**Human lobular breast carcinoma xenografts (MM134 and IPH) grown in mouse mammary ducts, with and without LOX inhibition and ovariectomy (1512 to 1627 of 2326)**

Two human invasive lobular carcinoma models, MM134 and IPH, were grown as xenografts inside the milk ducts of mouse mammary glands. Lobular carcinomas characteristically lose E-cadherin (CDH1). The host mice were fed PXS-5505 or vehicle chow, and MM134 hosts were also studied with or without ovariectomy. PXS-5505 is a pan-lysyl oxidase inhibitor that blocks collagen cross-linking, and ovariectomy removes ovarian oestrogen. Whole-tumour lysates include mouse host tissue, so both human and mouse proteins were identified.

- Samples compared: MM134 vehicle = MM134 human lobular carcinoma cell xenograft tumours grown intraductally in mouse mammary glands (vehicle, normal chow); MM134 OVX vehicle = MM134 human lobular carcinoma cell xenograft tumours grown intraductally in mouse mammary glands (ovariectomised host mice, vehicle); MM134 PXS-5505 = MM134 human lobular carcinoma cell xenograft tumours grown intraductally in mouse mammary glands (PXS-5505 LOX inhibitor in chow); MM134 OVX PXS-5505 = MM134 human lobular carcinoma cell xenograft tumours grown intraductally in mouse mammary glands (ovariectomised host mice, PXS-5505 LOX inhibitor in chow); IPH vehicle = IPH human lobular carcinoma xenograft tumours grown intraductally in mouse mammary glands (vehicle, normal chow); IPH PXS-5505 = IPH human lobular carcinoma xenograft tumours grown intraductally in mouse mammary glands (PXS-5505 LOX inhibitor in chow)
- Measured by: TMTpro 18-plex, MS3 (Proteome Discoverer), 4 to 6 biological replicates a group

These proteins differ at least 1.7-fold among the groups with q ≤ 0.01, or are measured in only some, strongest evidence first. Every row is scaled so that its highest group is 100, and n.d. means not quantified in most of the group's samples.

| gene | protein | matched species | MM134 vehicle | MM134 OVX vehicle | MM134 PXS-5505 | MM134 OVX PXS-5505 | IPH vehicle | IPH PXS-5505 |
| --- | --- | --- | --- | --- | --- | --- | --- | --- |
| DBNDD1 | Dysbindin domain-containing protein 1 | Homo sapiens | 100 | 95 | 68 | 84 | 42 | 45 |
| Macroh2a2 | Core histone macro-H2A.2 | Mus musculus | 100 | 86 | 72 | 66 | 41 | 45 |
| AGAP1 | Arf-GAP with GTPase, ANK repeat and PH domain-containing protein 1 | Homo sapiens | 59 | 48 | 59 | 43 | 100 | 92 |
| RABAC1 | Prenylated Rab acceptor protein 1 | Homo sapiens | 53 | 30 | 40 | 32 | 82 | 100 |
| FLYWCH2 | FLYWCH family member 2 | Homo sapiens | 100 | 80 | 78 | 73 | 46 | 49 |
| Pold2 | DNA polymerase delta subunit 2 | Mus musculus | 100 | 66 | 90 | 65 | 47 | 42 |
| MYL9 | Myosin regulatory light polypeptide 9 | Homo sapiens | 47 | 82 | 69 | 100 | 50 | 28 |
| SRP68 | Signal recognition particle subunit SRP68 | Homo sapiens | 44 | 35 | 42 | 33 | 100 | 80 |
| PSMG3 | Proteasome assembly chaperone 3 | Homo sapiens | 58 | 46 | 52 | 52 | 100 | 91 |
| APMAP | Adipocyte plasma membrane-associated protein | Homo sapiens | 63 | 50 | 39 | 46 | 100 | 93 |
| Fhl2 | Four and a half LIM domains protein 2 | Mus musculus | 62 | 42 | 57 | 49 | 100 | 87 |
| TDRD7 | Tudor domain-containing protein 7 | Homo sapiens | 49 | 35 | 48 | 31 | 100 | 94 |
| ATG7 | Ubiquitin-like modifier-activating enzyme ATG7 | Homo sapiens | 35 | 37 | 33 | 41 | 100 | 96 |
| Pmvk | Phosphomevalonate kinase | Mus musculus | 52 | 71 | 54 | 100 | 30 | 24 |
| CTDSPL2 | CTD small phosphatase-like protein 2 | Homo sapiens | 100 | 40 | 61 | 41 | 38 | 38 |
| SELENBP1 | Methanethiol oxidase | Homo sapiens | 77 | 100 | 64 | 97 | 48 | 51 |
| HNRNPU | Heterogeneous nuclear ribonucleoprotein U | Homo sapiens | 100 | 76 | 88 | 78 | 51 | 50 |
| RNF31 | E3 ubiquitin-protein ligase RNF31 | Homo sapiens | 46 | 50 | 44 | 48 | 100 | 85 |
| TMEM128 | Transmembrane protein 128 | Homo sapiens | 51 | 40 | 44 | 37 | 94 | 100 |
| Zfand1 | AN1-type zinc finger protein 1 | Mus musculus | 44 | 94 | 92 | 100 | 39 | 29 |
| Dock11 | Dedicator of cytokinesis protein 11 | Mus musculus | 34 | 50 | 38 | 38 | 100 | 99 |
| Gpt | Alanine aminotransferase 1 | Mus musculus | 32 | 99 | 70 | 100 | 29 | 33 |
| HSPA5 | Endoplasmic reticulum chaperone BiP | Homo sapiens | 54 | 44 | 50 | 56 | 98 | 100 |
| WASHC5 | WASH complex subunit 5 | Homo sapiens | 46 | 47 | 48 | 42 | 100 | 96 |
| Trarg1 | Trafficking regulator of GLUT4 1 | Mus musculus | 31 | 93 | 58 | 100 | 25 | 28 |
| SPATA20 | Spermatogenesis-associated protein 20 | Homo sapiens | 51 | 57 | 47 | 57 | 100 | 89 |
| DBR1 | Lariat debranching enzyme | Homo sapiens | 100 | 73 | 68 | 76 | 47 | 46 |
| POLD1 | DNA polymerase delta catalytic subunit | Homo sapiens | 100 | 54 | 90 | 49 | 43 | 37 |
| Abcc1 | Multidrug resistance-associated protein 1 | Mus musculus | 27 | 45 | 47 | 53 | 72 | 100 |
| HPF1 | Histone PARylation factor 1 | Homo sapiens | 100 | 96 | 86 | 91 | 57 | 41 |
| DYNC1H1 | Cytoplasmic dynein 1 heavy chain 1 | Homo sapiens | 39 | 38 | 42 | 33 | 100 | 93 |
| SRSF4 | Serine/arginine-rich splicing factor 4 | Homo sapiens | 97 | 100 | 90 | 99 | 47 | 51 |
| Fhl1 | Four and a half LIM domains protein 1 | Mus musculus | 27 | 51 | 100 | 50 | 30 | 46 |
| BAZ2A | Bromodomain adjacent to zinc finger domain protein 2A | Homo sapiens | 37 | 44 | 44 | 49 | 100 | 90 |
| POLA1 | DNA polymerase alpha catalytic subunit | Homo sapiens | 70 | 39 | 67 | 41 | 100 | 94 |
| HNRNPL | Heterogeneous nuclear ribonucleoprotein L | Homo sapiens | 100 | 98 | 92 | 94 | 53 | 46 |
| DEK | Protein DEK | Homo sapiens | 100 | 67 | 74 | 64 | 38 | 39 |
| DUT | Deoxyuridine 5'-triphosphate nucleotidohydrolase, mitochondrial | Homo sapiens | 100 | 62 | 90 | 58 | 48 | 46 |
| RAB2B | Ras-related protein Rab-2B | Homo sapiens | 100 | 91 | 78 | 87 | 49 | 54 |
| COPG2 | Coatomer subunit gamma-2 | Homo sapiens | 45 | 58 | 49 | 56 | 100 | 98 |
| HACD2 | Very-long-chain (3R)-3-hydroxyacyl-CoA dehydratase 2 | Homo sapiens | 45 | 42 | 41 | 30 | 100 | 58 |
| MTHFR | Methylenetetrahydrofolate reductase (NADPH) | Homo sapiens | 66 | 56 | 52 | 54 | 100 | 93 |
| AFDN | Afadin | Homo sapiens | 97 | 87 | 100 | 89 | 56 | 49 |
| CDS2 | Phosphatidate cytidylyltransferase 2 | Homo sapiens | 46 | 55 | 44 | 47 | 99 | 100 |
| SRSF1 | Serine/arginine-rich splicing factor 1 | Homo sapiens | 100 | 84 | 96 | 92 | 53 | 55 |
| MRPL46 | Large ribosomal subunit protein mL46 | Homo sapiens | 100 | 84 | 77 | 82 | 51 | 54 |
| Gdap2 | Ganglioside-induced differentiation-associated protein 2 | Mus musculus | 49 | 50 | 46 | 54 | 89 | 100 |
| UBXN1 | UBX domain-containing protein 1 | Homo sapiens | 88 | 90 | 79 | 100 | 53 | 56 |
| MCM3 | DNA replication licensing factor MCM3 | Homo sapiens | 100 | 39 | 88 | 33 | 55 | 51 |
| RAB3GAP1 | Rab3 GTPase-activating protein catalytic subunit | Homo sapiens | 40 | 46 | 42 | 40 | 100 | 85 |
| ANXA2 | Annexin A2 | Homo sapiens | 44 | 36 | 37 | 45 | 100 | 86 |
| DNAJA3 | DnaJ homolog subfamily A member 3, mitochondrial | Homo sapiens | 56 | 48 | 50 | 50 | 100 | 96 |
| NDST1 | Bifunctional heparan sulfate N-deacetylase/N-sulfotransferase 1 | Homo sapiens | 51 | 36 | 32 | 32 | 100 | 97 |
| Cdkn1b | Cyclin-dependent kinase inhibitor 1B | Mus musculus | 60 | 86 | 66 | 100 | 44 | 42 |
| PGAM5 | Serine/threonine-protein phosphatase PGAM5, mitochondrial | Homo sapiens | 56 | 45 | 48 | 49 | 100 | 90 |
| ITGB5 | Integrin beta-5 | Homo sapiens | 53 | 40 | 49 | 38 | 90 | 100 |
| GMPPB | Mannose-1-phosphate guanylyltransferase catalytic subunit beta | Homo sapiens | 53 | 50 | 42 | 49 | 100 | 81 |
| ZNF385A | Zinc finger protein 385A | Homo sapiens | 44 | 37 | 35 | 29 | 100 | 88 |
| EXOSC1 | Exosome complex component CSL4 | Homo sapiens | 100 | 71 | 67 | 65 | 43 | 38 |
| MRE11 | Double-strand break repair protein MRE11 | Homo sapiens | 62 | 53 | 55 | 50 | 100 | 90 |
| HSP90AB1 | Heat shock protein HSP 90-beta | Homo sapiens | 54 | 50 | 48 | 45 | 100 | 97 |
| CRACDL | CRACD-like protein | Homo sapiens | 46 | 50 | 41 | 35 | 100 | 88 |
| Smyd2 | N-lysine methyltransferase SMYD2 | Mus musculus | 50 | 43 | 60 | 47 | 91 | 100 |
| Ttc7b | Tetratricopeptide repeat protein 7B | Mus musculus | 45 | 57 | 53 | 59 | 100 | 100 |
| Aak1 | AP2-associated protein kinase 1 | Mus musculus | 48 | 62 | 64 | 62 | 98 | 100 |
| TMA7 | Translation machinery-associated protein 7 | Homo sapiens | 100 | 69 | 85 | 72 | 43 | 55 |
| ZPR1 | Zinc finger protein ZPR1 | Homo sapiens | 61 | 45 | 47 | 51 | 90 | 100 |
| SERBP1 | SERPINE1 mRNA-binding protein 1 | Homo sapiens | 100 | 71 | 81 | 75 | 48 | 51 |
| LEMD2 | LEM domain-containing protein 2 | Homo sapiens | 68 | 34 | 35 | 39 | 100 | 97 |
| SNX30 | Sorting nexin-30 | Homo sapiens | 43 | 44 | 38 | 40 | 100 | 76 |
| GPS1 | COP9 signalosome complex subunit 1 | Homo sapiens | 92 | 100 | 90 | 91 | 49 | 41 |
| Ass1 | Argininosuccinate synthase | Mus musculus | 57 | 43 | 54 | 40 | 92 | 100 |
| STK24 | Serine/threonine-protein kinase 24 | Homo sapiens | 48 | 50 | 48 | 49 | 100 | 100 |
| LRRC59 | Leucine-rich repeat-containing protein 59 | Homo sapiens | 61 | 41 | 50 | 38 | 100 | 82 |
| RIMOC1 | RAB7A-interacting MON1-CCZ1 complex subunit 1 | Homo sapiens | 53 | 46 | 49 | 45 | 100 | 94 |
| LAMB1 | Laminin subunit beta-1 | Homo sapiens | 45 | 36 | 49 | 47 | 100 | 100 |
| NECTIN2 | Nectin-2 | Homo sapiens | 98 | 78 | 100 | 78 | 53 | 50 |
| GNL3 | Guanine nucleotide-binding protein-like 3 | Homo sapiens | 61 | 41 | 53 | 36 | 100 | 91 |
| IFT27 | Intraflagellar transport protein 27 homolog | Homo sapiens | 100 | 82 | 89 | 91 | 53 | 55 |
| SPC25 | Kinetochore protein Spc25 | Homo sapiens | 100 | 40 | 74 | 33 | 78 | 79 |
| STT3A | Dolichyl-diphosphooligosaccharide--protein glycosyltransferase subunit STT3A | Homo sapiens | 43 | 38 | 47 | 35 | 100 | 82 |
| SLC25A6 | ADP/ATP translocase 3 | Homo sapiens | 37 | 36 | 37 | 34 | 100 | 94 |
| MAN2B1 | Lysosomal alpha-mannosidase | Homo sapiens | 59 | 54 | 51 | 59 | 100 | 82 |
| CNPY3 | Protein canopy homolog 3 | Homo sapiens | 69 | 56 | 53 | 47 | 97 | 100 |
| SMAD4 | Mothers against decapentaplegic homolog 4 | Homo sapiens | 100 | 87 | 82 | 79 | 55 | 51 |
| Serpina1a | Alpha-1-antitrypsin 1-1 | Mus musculus | 50 | 100 | 89 | 92 | 28 | 36 |
| GRIPAP1 | GRIP1-associated protein 1 | Homo sapiens | 63 | 56 | 60 | 62 | 100 | 98 |
| ATAD3B | ATPase family AAA domain-containing protein 3B | Homo sapiens | 49 | 51 | 53 | 42 | 100 | 83 |
| FASN | Fatty acid synthase | Homo sapiens | 40 | 35 | 37 | 31 | 100 | 93 |
| CFDP1 | Craniofacial development protein 1 | Homo sapiens | 100 | 73 | 82 | 71 | 46 | 53 |
| B2M | Beta-2-microglobulin | Homo sapiens | 55 | 45 | 56 | 40 | 100 | 67 |
| LZIC | Protein LZIC | Homo sapiens | 94 | 100 | 96 | 96 | 55 | 56 |
| RPS15 | Small ribosomal subunit protein uS19 | Homo sapiens | 67 | 36 | 40 | 42 | 100 | 89 |
| COG5 | Conserved oligomeric Golgi complex subunit 5 | Homo sapiens | 38 | 38 | 37 | 36 | 100 | 84 |
| PROM2 | Prominin-2 | Homo sapiens | 100 | 79 | 46 | 73 | 34 | 30 |
| Egfr | Epidermal growth factor receptor | Mus musculus | 32 | 100 | 61 | 81 | 36 | 57 |
| PLOD3 | Multifunctional procollagen lysine hydroxylase and glycosyltransferase LH3 | Homo sapiens | 59 | 45 | 59 | 45 | 100 | 86 |
| OAS3 | 2'-5'-oligoadenylate synthase 3 | Homo sapiens | 100 | 83 | 71 | 89 | 41 | 34 |
| FRA10AC1 | Protein FRA10AC1 | Homo sapiens | 88 | 99 | 89 | 100 | 52 | 49 |
| ATP5PD | ATP synthase peripheral stalk subunit d, mitochondrial | Homo sapiens | 93 | 94 | 94 | 100 | 56 | 55 |
| CTPS1 | CTP synthase 1 | Homo sapiens | 62 | 38 | 54 | 32 | 100 | 84 |
| Myo5a | Unconventional myosin-Va | Mus musculus | 59 | 60 | 60 | 55 | 89 | 100 |
| MMUT | Methylmalonyl-CoA mutase, mitochondrial | Homo sapiens | 99 | 87 | 92 | 100 | 56 | 51 |
| EMG1 | Ribosomal RNA small subunit methyltransferase NEP1 | Homo sapiens | 100 | 65 | 82 | 61 | 49 | 43 |
| USP4 | Ubiquitin carboxyl-terminal hydrolase 4 | Homo sapiens | 55 | 54 | 61 | 49 | 100 | 92 |
| AFG3L2 | Mitochondrial inner membrane m-AAA protease component AFG3L2 | Homo sapiens | 63 | 54 | 56 | 47 | 100 | 100 |
| OGFOD3 | 2-oxoglutarate and iron-dependent oxygenase domain-containing protein 3 | Homo sapiens | 100 | 59 | 69 | 63 | 44 | 37 |
| SLC33A1 | Acetyl-coenzyme A transporter 1 | Homo sapiens | 48 | 44 | 38 | 43 | 100 | 94 |
| DERA | Deoxyribose-phosphate aldolase | Homo sapiens | 95 | 100 | 91 | 96 | 49 | 53 |
| GCFC2 | Intron Large complex component GCFC2 | Homo sapiens | 94 | 100 | 81 | 93 | 56 | 49 |
| COX19 | Cytochrome c oxidase assembly protein COX19 | Homo sapiens | 59 | 55 | 51 | 45 | 96 | 100 |
| SOX13 | Transcription factor SOX-13 | Homo sapiens | 82 | 80 | 100 | 80 | 43 | 44 |
| DECR2 | Peroxisomal 2,4-dienoyl-CoA reductase [(3E)-enoyl-CoA-producing] | Homo sapiens | 100 | 79 | 74 | 59 | 32 | 37 |
| Abcf3 | ATP-binding cassette sub-family F member 3 | Mus musculus | 49 | 52 | 62 | 54 | 92 | 100 |
| STRAP | Serine-threonine kinase receptor-associated protein | Homo sapiens | 91 | 82 | 100 | 90 | 54 | 54 |
| STAT6 | Signal transducer and activator of transcription 6 | Homo sapiens | 41 | 54 | 42 | 48 | 85 | 100 |